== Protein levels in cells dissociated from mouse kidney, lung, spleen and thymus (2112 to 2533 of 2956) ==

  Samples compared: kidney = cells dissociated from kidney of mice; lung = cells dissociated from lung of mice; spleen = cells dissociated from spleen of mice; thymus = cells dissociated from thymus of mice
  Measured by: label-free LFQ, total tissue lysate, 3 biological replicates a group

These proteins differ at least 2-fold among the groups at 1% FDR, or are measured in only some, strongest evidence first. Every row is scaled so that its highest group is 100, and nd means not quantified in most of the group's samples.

gene	description	kidney	lung	spleen	thymus
Kdm1a	Lysine-specific histone demethylase 1A	nd	nd	27	100
Ccdc88b	Coiled-coil domain-containing protein 88B	nd	18	36	100
Tm9sf3	Transmembrane 9 superfamily member 3	100	79	61	36
Nutf2	Nuclear transport factor 2	nd	35	58	100
Lamtor5	Ragulator complex protein LAMTOR5	33	100	52	29
Zranb2	Zinc finger Ran-binding domain-containing protein 2	nd	nd	29	100
Pycr3	Pyrroline-5-carboxylate reductase 3	32	57	100	100
Vps52	Vacuolar protein sorting-associated protein 52 homolog	21	nd	100	60
Hmox2	Heme oxygenase 2	32	40	45	100
Mtfr1l	Mitochondrial fission regulator 1-like	100	nd	49	34
Dync1i2	Cytoplasmic dynein 1 intermediate chain 2	34	84	84	100
Atox1	Copper transport protein ATOX1	100	39	93	72
Gclc	Glutamate--cysteine ligase catalytic subunit	100	67	46	42
Arl1	ADP-ribosylation factor-like protein 1	100	52	79	32
Urod	Uroporphyrinogen decarboxylase	63	37	45	100
Dynlrb1	Dynein light chain roadblock-type 1	35	80	66	100
Vcpip1	Deubiquitinating protein VCPIP1	nd	27	100	75
Eif2a	Eukaryotic translation initiation factor 2A	nd	nd	42	100
Chchd2	Coiled-coil-helix-coiled-coil-helix domain-containing protein 2	100	90	35	66
Tpr	Nucleoprotein TPR	31	19	39	100
Sf3b5	Splicing factor 3B subunit 5	nd	31	96	100
Hmgn5	High mobility group nucleosome-binding domain-containing protein 5	nd	nd	42	100
Mrpl2	Large ribosomal subunit protein uL2m	100	25	nd	nd
Tmem214	Transmembrane protein 214	100	30	nd	32
Ccdc50	Coiled-coil domain-containing protein 50	nd	nd	100	20
Alad	Delta-aminolevulinic acid dehydratase	100	69	82	40
Ezr	Ezrin	54	48	67	100
Rfc4	Replication factor C subunit 4	nd	nd	38	100
Fbl	rRNA 2'-O-methyltransferase fibrillarin	nd	nd	100	25
Keap1	Kelch-like ECH-associated protein 1	100	nd	20	24
Ggct	Gamma-glutamylcyclotransferase	nd	31	100	30
Osbpl8	Oxysterol-binding protein-related protein 8	100	36	32	96
Adprs	ADP-ribosylhydrolase ARH3	57	34	100	71
Vps25	Vacuolar protein-sorting-associated protein 25	26	nd	100	47
Got1	Aspartate aminotransferase, cytoplasmic	82	39	100	80
Ppil2	RING-type E3 ubiquitin-protein ligase PPIL2	nd	nd	24	100
Vps29	Vacuolar protein sorting-associated protein 29	55	100	41	39
Acot8	Acyl-coenzyme A thioesterase 8	100	nd	39	40
Stoml2	Stomatin-like protein 2, mitochondrial	100	69	30	55
Psmb10	Proteasome subunit beta type-10	nd	36	100	30
Tapbpl	Tapasin-related protein	nd	100	39	26
Arl6ip1	ADP-ribosylation factor-like protein 6-interacting protein 1	37	100	34	47
Pigs	GPI-anchor transamidase component PIGS	74	100	39	nd
Ugp2	UTP--glucose-1-phosphate uridylyltransferase	80	100	85	41
Pold3	DNA polymerase delta subunit 3	nd	nd	37	100
Usp19	Ubiquitin carboxyl-terminal hydrolase 19	nd	nd	34	100
Hacd3	Very-long-chain (3R)-3-hydroxyacyl-CoA dehydratase 3	82	100	58	39
Ifi35	Interferon-induced 35 kDa protein homolog	nd	44	100	19
Was	Actin nucleation-promoting factor WAS	nd	25	100	91
Sptlc1	Serine palmitoyltransferase 1	100	49	42	34
Adss1	Adenylosuccinate synthetase isozyme 1	nd	nd	100	32
Tubg1/Tubg2	Tubulin gamma-1 chain	nd	nd	26	100
Brk1	Protein BRICK1	nd	40	86	100
Nedd4	E3 ubiquitin-protein ligase NEDD4	nd	nd	36	100
Btf3l4	Transcription factor BTF3 homolog 4	nd	nd	34	100
Cd3e	T-cell surface glycoprotein CD3 epsilon chain	nd	nd	40	100
Mettl26	Methyltransferase-like 26	100	nd	45	30
Prtn3	Myeloblastin	nd	100	29	nd
Ppp3cb	Serine/threonine-protein phosphatase 2B catalytic subunit beta isoform	nd	38	100	70
Tbcb	Tubulin-folding cofactor B	nd	34	80	100
Acp5	Tartrate-resistant acid phosphatase type 5	nd	18	100	29
Tgtp1/Tgtp2	T-cell-specific guanine nucleotide triphosphate-binding protein 1	nd	nd	100	37
Selenot	Thioredoxin reductase-like selenoprotein T	71	100	54	36
Xrn1	5'-3' exoribonuclease 1	nd	nd	38	100
Rasgrp2	RAS guanyl-releasing protein 2	nd	63	100	34
Prdx1	Peroxiredoxin-1	48	76	76	100
Snw1	SNW domain-containing protein 1	nd	nd	33	100
Gsr	Glutathione reductase, mitochondrial	100	75	37	62
Rpl35	Large ribosomal subunit protein uL29	27	33	70	100
Rbm8a	RNA-binding protein 8A	nd	40	90	100
Pcyt1a	Choline-phosphate cytidylyltransferase A	54	100	21	35
Rpl39	Large ribosomal subunit protein eL39	nd	38	94	100
Mrps18b	Small ribosomal subunit protein mS40	100	64	40	54
Klf13	Krueppel-like factor 13	nd	nd	24	100
Lclat1	Lysocardiolipin acyltransferase 1	100	61	nd	18
Tmed2	Transmembrane emp24 domain-containing protein 2	88	100	53	40
Bcap31	B-cell receptor-associated protein 31	43	100	58	36
Ugdh	UDP-glucose 6-dehydrogenase	100	nd	34	33
Usp24	Ubiquitin carboxyl-terminal hydrolase 24	nd	nd	100	30
Flnb	Filamin-B	80	76	41	100
Sfn	14-3-3 protein sigma	nd	38	100	nd
Bles03	UPF0696 protein C11orf68 homolog	nd	37	93	100
Lnpk	Endoplasmic reticulum junction formation protein lunapark	nd	73	44	100
Itgb2	Integrin beta-2	nd	100	44	43
Dnase2	Deoxyribonuclease-2-alpha	nd	100	39	nd
Mrps6	Small ribosomal subunit protein bS6m	100	26	nd	nd
Psip1	PC4 and SFRS1-interacting protein	34	29	91	100
Adh1	Alcohol dehydrogenase 1	100	49	nd	nd
Isoc1	Isochorismatase domain-containing protein 1	41	nd	55	100
Tecr	Very-long-chain enoyl-CoA reductase	100	36	58	55
Fto	Alpha-ketoglutarate-dependent dioxygenase FTO	nd	nd	40	100
Gigyf2	GRB10-interacting GYF protein 2	nd	nd	36	100
Gga1	ADP-ribosylation factor-binding protein GGA1	nd	38	58	100
Htatip2	Protein HTATIP2	100	87	40	32
Ubr5	E3 ubiquitin-protein ligase UBR5	nd	nd	30	100
Vav1	Proto-oncogene vav	nd	45	71	100
Cdc73	Parafibromin	nd	nd	20	100
Smarcc2	SWI/SNF complex subunit SMARCC2	100	62	24	40
Ndufaf3	NADH dehydrogenase [ubiquinone] 1 alpha subcomplex assembly factor 3	100	62	26	nd
Stat5a	Signal transducer and activator of transcription 5A	nd	nd	36	100
Chd4	Chromodomain-helicase-DNA-binding protein 4	nd	24	100	30
Abr	Active breakpoint cluster region-related protein	nd	100	40	70
Pdpk1	3-phosphoinositide-dependent protein kinase 1	nd	nd	39	100
Cd82	CD82 antigen	56	100	25	nd
Itk	Tyrosine-protein kinase ITK/TSK	nd	nd	29	100
Gclm	Glutamate--cysteine ligase regulatory subunit	100	76	62	39
Dctpp1	dCTP pyrophosphatase 1	nd	nd	26	100
Carhsp1	Calcium-regulated heat stable protein 1	nd	100	42	48
Mepce	7SK snRNA methylphosphate capping enzyme	nd	nd	41	100
Hdhd5	Haloacid dehalogenase-like hydrolase domain-containing 5	100	40	42	47
Smim1	Small integral membrane protein 1	100	37	nd	nd
Gars1	Glycine--tRNA ligase	29	41	58	100
Stat4	Signal transducer and activator of transcription 4	nd	nd	100	24
Txlna	Alpha-taxilin	nd	nd	36	100
Rcor1	REST corepressor 1	nd	nd	38	100
Fli1	Friend leukemia integration 1 transcription factor	nd	nd	100	24
Ehd3	EH domain-containing protein 3	63	100	44	42
Sdhaf2	Succinate dehydrogenase assembly factor 2, mitochondrial	100	38	nd	nd
Mrpl50	Large ribosomal subunit protein mL50	100	55	32	59
Ubl7	Ubiquitin-like protein 7	nd	nd	37	100
Ubxn4	UBX domain-containing protein 4	nd	100	33	65
Maz	Myc-associated zinc finger protein	nd	nd	27	100
Prkcb	Protein kinase C beta type	nd	35	100	54
Gtf2f2	General transcription factor IIF subunit 2	nd	34	63	100
Idi1	Isopentenyl-diphosphate Delta-isomerase 1	72	46	41	100
Purb	Transcriptional regulator protein Pur-beta	nd	38	100	79
Get3	ATPase GET3	42	100	54	72
Sco2	Protein SCO2 homolog, mitochondrial	100	47	nd	24
Ap1b1	AP-1 complex subunit beta-1	49	70	89	100
Dhcr7	7-dehydrocholesterol reductase	41	65	56	100
Mark2	Serine/threonine-protein kinase MARK2	nd	nd	43	100
Pgm3	Phosphoacetylglucosamine mutase	68	38	100	100
Wnk1	Serine/threonine-protein kinase WNK1	nd	35	100	75
Arf6	ADP-ribosylation factor 6	37	95	100	77
Tle3	Transducin-like enhancer protein 3	nd	nd	38	100
Prkcq	Protein kinase C theta type	nd	29	32	100
Rfc5	Replication factor C subunit 5	nd	nd	41	100
Ankrd13a	Ankyrin repeat domain-containing protein 13A	nd	24	53	100
Ppp4r3a	Serine/threonine-protein phosphatase 4 regulatory subunit 3A	nd	nd	40	100
Nfkbie	NF-kappa-B inhibitor epsilon	nd	nd	100	30
Cyp20a1	Cytochrome P450 20A1	81	100	39	nd
Dynll2	Dynein light chain 2, cytoplasmic	67	100	48	67
Emd	Emerin	nd	100	39	49
Ifngr1	Interferon gamma receptor 1	nd	100	36	71
Adh5	Alcohol dehydrogenase class-3	41	32	97	100
Nle1	Notchless protein homolog 1	nd	nd	43	100
Gga2	ADP-ribosylation factor-binding protein GGA2	nd	nd	100	27
Prxl2b	Prostamide/prostaglandin F synthase	nd	nd	100	35
Parp1	Poly [ADP-ribose] polymerase 1	nd	27	100	nd
Hpx	Hemopexin	40	100	nd	nd
Nudt2	Bis(5'-nucleosyl)-tetraphosphatase [asymmetrical]	100	46	nd	32
Tk2	Thymidine kinase 2, mitochondrial	81	100	44	nd
Akr1b7	Aldo-keto reductase family 1 member B7	38	100	64	69
Manf	Mesencephalic astrocyte-derived neurotrophic factor	96	100	62	48
Ptpra	Receptor-type tyrosine-protein phosphatase alpha	100	86	nd	44
Gale	UDP-glucose 4-epimerase	nd	nd	39	100
Pepd	Xaa-Pro dipeptidase	97	100	82	43
Wdr70	WD repeat-containing protein 70	nd	nd	39	100
Nxf1	Nuclear RNA export factor 1	nd	nd	34	100
Mia3	Transport and Golgi organization protein 1 homolog	70	55	37	100
Prrc1	Protein PRRC1	nd	94	100	40
Yme1l1	ATP-dependent zinc metalloprotease YME1L1	100	43	39	57
Rhot2	Mitochondrial Rho GTPase 2	100	23	28	25
Lman2l	VIP36-like protein	94	93	29	100
Paip1	Polyadenylate-binding protein-interacting protein 1	nd	43	51	100
Ipo9	Importin-9	nd	nd	44	100
Pitpnb	Phosphatidylinositol transfer protein beta isoform	43	64	43	100
Zcchc8	Zinc finger CCHC domain-containing protein 8	nd	nd	42	100
Dync1li1	Cytoplasmic dynein 1 light intermediate chain 1	nd	42	57	100
Ppp1r12a	Protein phosphatase 1 regulatory subunit 12A	nd	32	66	100
Cmtr1	Cap-specific mRNA (nucleoside-2'-O-)-methyltransferase 1	nd	26	100	36
H2-Eb1	H-2 class II histocompatibility antigen, E-B beta chain	nd	35	100	nd
Clec2d	C-type lectin domain family 2 member D	nd	64	100	43
Larp7	La-related protein 7	nd	nd	42	100
Mrpl16	Large ribosomal subunit protein uL16m	100	70	48	75
Picalm	Phosphatidylinositol-binding clathrin assembly protein	nd	100	46	63
Prkrip1	PRKR-interacting protein 1	nd	nd	38	100
Galns	N-acetylgalactosamine-6-sulfatase	51	100	nd	31
Hyou1	Hypoxia up-regulated protein 1	51	100	49	45
Tmem33	Transmembrane protein 33	100	99	70	40
Phf5a	PHD finger-like domain-containing protein 5A	nd	34	74	100
Rag1	V(D)J recombination-activating protein 1	nd	100	29	nd
Stard5	StAR-related lipid transfer protein 5	nd	nd	100	37
Gfpt1	Glutamine--fructose-6-phosphate aminotransferase [isomerizing] 1	nd	nd	100	49
Tacc1	Transforming acidic coiled-coil-containing protein 1	nd	100	38	45
Tdp1	Tyrosyl-DNA phosphodiesterase 1	nd	nd	29	100
Fis1	Mitochondrial fission 1 protein	73	100	71	41
Edf1	Endothelial differentiation-related factor 1	nd	nd	42	100
Map2k6	Dual specificity mitogen-activated protein kinase kinase 6	nd	nd	41	100
Akr1c13	Aldo-keto reductase family 1 member C13	100	59	40	47
Agps	Alkyldihydroxyacetonephosphate synthase, peroxisomal	87	100	45	42
Rab5b	Ras-related protein Rab-5B	100	nd	nd	33
Cpsf7	Cleavage and polyadenylation specificity factor subunit 7	nd	nd	41	100
Eif3j1/Eif3j2	Eukaryotic translation initiation factor 3 subunit J-A	nd	40	90	100
Tmem254	Transmembrane protein 254	97	65	100	40
Glrx5	Glutaredoxin-related protein 5, mitochondrial	100	86	43	41
Sec13	Protein SEC13 homolog	61	47	82	100
Trpv2	Transient receptor potential cation channel subfamily V member 2	nd	44	90	100
Ppm1f	Protein phosphatase 1F	nd	44	91	100
Acin1	Apoptotic chromatin condensation inducer in the nucleus	nd	100	90	47
Clta	Clathrin light chain A	39	100	54	79
Atxn2	Ataxin-2	nd	nd	32	100
Trrap	Transformation/transcription domain-associated protein	nd	nd	100	35
Psmb7	Proteasome subunit beta type-7	48	72	59	100
Cul4b	Cullin-4B	nd	29	60	100
Plekho2	Pleckstrin homology domain-containing family O member 2	nd	100	95	38
Tbcel	Tubulin-specific chaperone cofactor E-like protein	nd	nd	33	100
Scarb2	Lysosome membrane protein 2	37	100	42	50
Stk26	Serine/threonine-protein kinase 26	nd	nd	46	100
Cers2	Ceramide synthase 2	88	100	43	46
Amdhd2	N-acetylglucosamine-6-phosphate deacetylase	77	83	100	42
Cc2d1b	Coiled-coil and C2 domain-containing protein 1B	nd	47	100	96
Tex264	Testis-expressed protein 264 homolog	85	100	41	42
Eif1ax	Eukaryotic translation initiation factor 1A, X-chromosomal	nd	40	64	100
Psmd14	26S proteasome non-ATPase regulatory subunit 14	nd	43	75	100
Tbl1x	F-box-like/WD repeat-containing protein TBL1X	nd	nd	30	100
Gimap9	GTPase IMAP family member 9	nd	nd	100	32
Man1a1	Mannosyl-oligosaccharide 1,2-alpha-mannosidase IA	62	nd	100	35
Vps35	Vacuolar protein sorting-associated protein 35	44	44	100	79
Itpr1	Inositol 1,4,5-trisphosphate-gated calcium channel ITPR1	100	nd	41	nd
Timm50	Mitochondrial import inner membrane translocase subunit TIM50	100	96	38	36
Czib	CXXC motif containing zinc binding protein	nd	44	85	100
Gimap1	GTPase IMAP family member 1	nd	nd	100	32
Pik3r1	Phosphatidylinositol 3-kinase regulatory subunit alpha	nd	29	100	95
Znf207	BUB3-interacting and GLEBS motif-containing protein ZNF207	nd	nd	37	100
Pofut1	GDP-fucose protein O-fucosyltransferase 1	84	100	54	44
Ano10	Anoctamin-10	100	nd	50	41
Slc29a1	Equilibrative nucleoside transporter 1	78	77	34	100
Clcc1	Chloride channel CLIC-like protein 1	100	70	59	46
Ppp2r5c	Serine/threonine-protein phosphatase 2A 56 kDa regulatory subunit gamma isoform	nd	nd	46	100
Jak1	Tyrosine-protein kinase JAK1	nd	37	100	88
Prkag1	5'-AMP-activated protein kinase subunit gamma-1	69	nd	100	44
Hnrnph2	Heterogeneous nuclear ribonucleoprotein H2	nd	42	100	67
Lrch4	Leucine-rich repeat and calponin homology domain-containing protein 4	nd	nd	43	100
Rnf126	E3 ubiquitin-protein ligase RNF126	nd	nd	45	100
Psmg1	Proteasome assembly chaperone 1	nd	nd	40	100
Cops3	COP9 signalosome complex subunit 3	nd	41	70	100
Txndc17	Thioredoxin domain-containing protein 17	48	71	65	100
Cd22	B-cell receptor CD22	nd	27	100	nd
Slc44a1	Choline transporter-like protein 1	55	100	nd	nd
Ggact	Gamma-glutamylaminecyclotransferase	100	nd	60	41
Cdc16	Cell division cycle protein 16 homolog	nd	nd	43	100
Kif2a	Kinesin-like protein KIF2A	nd	100	31	28
Smyd3	Histone-lysine N-methyltransferase SMYD3	nd	nd	45	100
Mrfap1	MORF4 family-associated protein 1	nd	nd	36	100
Faf1	FAS-associated factor 1	nd	35	62	100
Osbpl11	Oxysterol-binding protein-related protein 11	nd	nd	47	100
Inpp5k	Inositol polyphosphate 5-phosphatase K	60	100	nd	41
Ccm2	Cerebral cavernous malformations protein 2 homolog	nd	nd	37	100
Ptcd2	Pentatricopeptide repeat-containing protein 2, mitochondrial	100	nd	nd	29
Canx	Calnexin	62	100	44	63
Rdx	Radixin	50	53	35	100
Rcn2	Reticulocalbin-2	81	100	48	96
Pigt	GPI-anchor transamidase component PIGT	51	100	41	41
Pls3	Plastin-3	100	44	nd	nd
Mesd	LRP chaperone MESD	68	100	45	55
G3bp2	Ras GTPase-activating protein-binding protein 2	nd	48	61	100
Chchd1	Small ribosomal subunit protein mS37	100	61	44	61
Ppp4r3b	Serine/threonine-protein phosphatase 4 regulatory subunit 3B	nd	nd	37	100
Jpt2	Jupiter microtubule associated homolog 2	nd	49	47	100
Cd3d	T-cell surface glycoprotein CD3 delta chain	nd	nd	42	100
Tssc4	U5 small nuclear ribonucleoprotein TSSC4	nd	nd	47	100
Agk	Acylglycerol kinase, mitochondrial	100	75	42	46
Fam136a	Protein FAM136A	100	89	36	45
Clptm1	Putative lipid scramblase CLPTM1	100	54	nd	29
Ttpal	Alpha-tocopherol transfer protein-like	nd	nd	100	43
Fkbp8	Peptidyl-prolyl cis-trans isomerase FKBP8	78	40	46	100
Rpl22l1	Ribosomal protein eL22-like 1	nd	nd	48	100
Irf2bp2	Interferon regulatory factor 2-binding protein 2	nd	nd	30	100
Isyna1	Inositol-3-phosphate synthase 1	nd	47	100	80
Ikbkb	Inhibitor of nuclear factor kappa-B kinase subunit beta	nd	nd	100	45
Adrm1	Proteasomal ubiquitin receptor ADRM1	nd	nd	42	100
Rragc/Rragd	Ras-related GTP-binding protein C	38	100	67	51
Rap1a	Ras-related protein Rap-1A	54	100	49	64
Rtf1	RNA polymerase-associated protein RTF1 homolog	nd	nd	48	100
Mrpl33	Large ribosomal subunit protein bL33m	100	nd	nd	30
Tm9sf4	Transmembrane 9 superfamily member 4	nd	100	37	38
B4galnt1	Beta-1,4 N-acetylgalactosaminyltransferase 1	nd	45	100	31
Cnot2	CCR4-NOT transcription complex subunit 2	nd	nd	36	100
Rraga/Rragb	Ras-related GTP-binding protein A	35	64	100	88
Ppp3r1	Calcineurin subunit B type 1	nd	100	44	nd
Gsk3b	Glycogen synthase kinase-3 beta	nd	nd	48	100
Emc7	Endoplasmic reticulum membrane protein complex subunit 7	100	nd	45	57
Enpep	Glutamyl aminopeptidase	100	66	nd	nd
Pgm2l1	Glucose 1,6-bisphosphate synthase	nd	nd	43	100
Top1	DNA topoisomerase 1	nd	37	33	100
Cnpy3	Protein canopy homolog 3	79	100	40	38
Eif1/Eif1b	Eukaryotic translation initiation factor 1	nd	nd	50	100
Phpt1	14 kDa phosphohistidine phosphatase	40	49	63	100
Manba	Beta-mannosidase	64	100	58	49
Gripap1	GRIP1-associated protein 1	nd	nd	100	48
Ciao1	Probable cytosolic iron-sulfur protein assembly protein CIAO1	43	52	78	100
Xab2	Pre-mRNA-splicing factor SYF1	nd	nd	100	33
Xpnpep3	Xaa-Pro aminopeptidase 3	100	44	nd	nd
Prmt5	Protein arginine N-methyltransferase 5	nd	nd	41	100
Hbs1l	HBS1-like protein	nd	nd	31	100
Pan2	PAN2-PAN3 deadenylation complex catalytic subunit Pan2	nd	nd	41	100
Nosip	Nitric oxide synthase-interacting protein	nd	nd	45	100
Ankrd17	Ankyrin repeat domain-containing protein 17	nd	nd	41	100
Cd247	T-cell surface glycoprotein CD3 zeta chain	nd	nd	41	100
Gng12	Guanine nucleotide-binding protein G(I)/G(S)/G(O) subunit gamma-12	100	35	nd	nd
Arpp19	cAMP-regulated phosphoprotein 19	nd	58	45	100
Pld3	5'-3' exonuclease PLD3	nd	100	43	40
Cnot10	CCR4-NOT transcription complex subunit 10	nd	nd	42	100
Pdlim5	PDZ and LIM domain protein 5	42	100	98	88
Pklr	Pyruvate kinase PKLR	100	46	nd	nd
Ddx27	Probable ATP-dependent RNA helicase DDX27	nd	nd	42	100
Nt5c3a	Cytosolic 5'-nucleotidase 3A	100	74	86	46
Esd	S-formylglutathione hydrolase	100	62	49	50
Rnaseh2b	Ribonuclease H2 subunit B	nd	nd	46	100
Ccdc25	Coiled-coil domain-containing protein 25	nd	nd	44	100
Tbc1d15	TBC1 domain family member 15	nd	40	76	100
Brox	BRO1 domain-containing protein BROX	nd	69	40	100
Wbp2	WW domain-binding protein 2	65	81	45	100
Srp54	Signal recognition particle subunit SRP54	nd	46	78	100
Cops8	COP9 signalosome complex subunit 8	nd	48	69	100
Cutc	Copper homeostasis protein cutC homolog	40	nd	100	nd
Stambp	STAM-binding protein	nd	nd	47	100
Kras	GTPase KRas	nd	100	45	44
Dbr1	Lariat debranching enzyme	nd	nd	33	100
Elf1	ETS-related transcription factor Elf-1	nd	nd	44	100
Saraf	Store-operated calcium entry-associated regulatory factor	nd	100	41	89
Nagpa	N-acetylglucosamine-1-phosphodiester alpha-N-acetylglucosaminidase	nd	100	39	nd
Wdr48	WD repeat-containing protein 48	nd	79	44	100
Slc12a6	Solute carrier family 12 member 6	86	100	84	46
Hccs	Holocytochrome c-type synthase	79	97	43	100
Mycbp	c-Myc-binding protein	nd	44	100	81
Custos	Protein CUSTOS	nd	nd	39	100
Tmx1	Thioredoxin-related transmembrane protein 1	64	100	44	58
Ppih	Peptidyl-prolyl cis-trans isomerase H	nd	nd	41	100
Fau	Ubiquitin-like FUBI-ribosomal protein eS30 fusion protein	nd	34	100	85
Dnajb6	DnaJ homolog subfamily B member 6	nd	nd	41	100
Rps29	Small ribosomal subunit protein uS14	nd	37	61	100
mt-Co3	Cytochrome c oxidase subunit 3	100	97	43	43
Supv3l1	ATP-dependent RNA helicase SUPV3L1, mitochondrial	100	nd	60	50
Prkg1	cGMP-dependent protein kinase 1	nd	100	nd	39
Cdc23	Cell division cycle protein 23 homolog	nd	nd	42	100
Alg5	Dolichyl-phosphate beta-glucosyltransferase	100	85	83	44
Parp14	Protein mono-ADP-ribosyltransferase PARP14	83	nd	40	100
Themis2	Protein THEMIS2	nd	42	100	nd
Degs1	Sphingolipid delta(4)-desaturase DES1	100	67	51	38
Mff	Mitochondrial fission factor	nd	100	nd	46
Ociad1	OCIA domain-containing protein 1	75	100	41	50
Sun2	SUN domain-containing protein 2	nd	69	100	54
Siae	Sialate O-acetylesterase	nd	100	51	43
Ccny	Cyclin-Y	100	nd	nd	40
Cert1	Ceramide transfer protein	nd	100	49	79
Scaf8	SR-related and CTD-associated factor 8	nd	nd	43	100
Rbm12	RNA-binding protein 12	nd	nd	35	100
Cdk4	Cyclin-dependent kinase 4	nd	nd	44	100
Ddx42	ATP-dependent RNA helicase DDX42	73	47	97	100
Tmem263	Transmembrane protein 263	nd	nd	37	100
Ccdc12	Coiled-coil domain-containing protein 12	nd	nd	44	100
Ash2l	Set1/Ash2 histone methyltransferase complex subunit ASH2	nd	nd	34	100
Ca14	Carbonic anhydrase 14	100	41	nd	nd
Fcgr2	Low affinity immunoglobulin gamma Fc region receptor II	nd	100	42	nd
Oxr1	Oxidation resistance protein 1	nd	nd	44	100
Aak1	AP2-associated protein kinase 1	nd	nd	38	100
Lsm2	U6 snRNA-associated Sm-like protein LSm2	nd	44	97	100
Arf3/Arf1/Arf2	ADP-ribosylation factor 3	58	72	100	45
Gc	Vitamin D-binding protein	100	40	nd	nd
Golga5	Golgin subfamily A member 5	56	100	85	48
Skic8	Superkiller complex protein 8	nd	45	81	100
Dnmt1	DNA (cytosine-5)-methyltransferase 1	nd	65	39	100
Maea	E3 ubiquitin-protein transferase MAEA	nd	nd	47	100
Cpm	Carboxypeptidase M	43	100	46	nd
Camp	Cathelicidin antimicrobial peptide	nd	100	49	nd
Pum1	Pumilio homolog 1	nd	nd	47	100
Tamm41	Phosphatidate cytidylyltransferase, mitochondrial	96	100	43	64
Rab24	Ras-related protein Rab-24	100	nd	nd	41
Elp3	Elongator complex protein 3	nd	nd	39	100
Rpa2	Replication protein A 32 kDa subunit	nd	nd	54	100
Ablim1	Actin-binding LIM protein 1	nd	nd	46	100
Nif3l1	NIF3-like protein 1	43	100	70	53
Uprt	Uracil phosphoribosyltransferase homolog	nd	nd	100	46
Coro1c	Coronin-1C	nd	100	48	70
Trappc12	Trafficking protein particle complex subunit 12	35	nd	82	100
Ctbs	Di-N-acetylchitobiase	26	100	nd	nd
Selenom	Selenoprotein M	100	46	nd	nd
Reps1	RalBP1-associated Eps domain-containing protein 1	nd	nd	44	100
Colgalt1	Procollagen galactosyltransferase 1	nd	100	62	42
Top2b	DNA topoisomerase 2-beta	36	100	84	70
Rnps1	RNA-binding protein with serine-rich domain 1	nd	42	100	nd
Retnlg	Resistin-like gamma	nd	100	43	nd
Lrch3	DISP complex protein LRCH3	nd	nd	44	100
Exosc4	Exosome complex component RRP41	nd	nd	100	51
Mia2	Melanoma inhibitory activity protein 2	100	61	48	78
S100a11	Protein S100-A11	nd	100	53	nd
Ddx20	Probable ATP-dependent RNA helicase DDX20	nd	nd	48	100
Pold2	DNA polymerase delta subunit 2	nd	nd	49	100
Gbe1	1,4-alpha-glucan-branching enzyme	75	49	100	60
Cpq	Carboxypeptidase Q	100	83	51	nd
Pspc1	Paraspeckle component 1	nd	nd	100	41
Ttc9c	Tetratricopeptide repeat protein 9C	nd	nd	48	100
Lrrc40	Leucine-rich repeat-containing protein 40	nd	nd	45	100
Atp6v1f	V-type proton ATPase subunit F	100	85	49	87
Ldah	Lipid droplet-associated hydrolase	54	100	78	47
Padi2	Protein-arginine deiminase type-2	nd	nd	100	48
Eps15l1	Epidermal growth factor receptor substrate 15-like 1	nd	48	81	100
Tspo	Translocator protein	100	65	32	nd
Mthfd1l	Monofunctional C1-tetrahydrofolate synthase, mitochondrial	nd	51	100	82
Ktn1	Kinectin	82	100	42	56
Eipr1	EARP and GARP complex-interacting protein 1	40	nd	90	100
Ppwd1	Peptidylprolyl isomerase domain and WD repeat-containing protein 1	nd	nd	43	100
Emb	Embigin	80	100	nd	43
Gys1	Glycogen [starch] synthase, muscle	100	nd	65	45
Lasp1	LIM and SH3 domain protein 1	nd	73	100	57
Ckb	Creatine kinase B-type	nd	62	100	55
Hmgb3	High mobility group protein B3	nd	nd	47	100
Znf830	Zinc finger protein 830	nd	nd	49	100
Gla	Alpha-galactosidase A	nd	100	49	nd
Strn3	Striatin-3	56	100	47	nd
Lbh	Protein LBH	nd	nd	100	50
S100a8	Protein S100-A8	nd	100	60	24
Hikeshi	Protein Hikeshi	nd	nd	48	100
Tsnax	Translin-associated protein X	nd	45	100	80
Yipf6	Protein YIPF6	41	100	nd	nd
Rpap3	RNA polymerase II-associated protein 3	nd	nd	43	100
Cd5	T-cell surface glycoprotein CD5	nd	nd	49	100
Mospd2	Motile sperm domain-containing protein 2	100	90	45	nd
Fam210a	Protein FAM210A	100	50	nd	nd
Cpsf2	Cleavage and polyadenylation specificity factor subunit 2	41	nd	100	42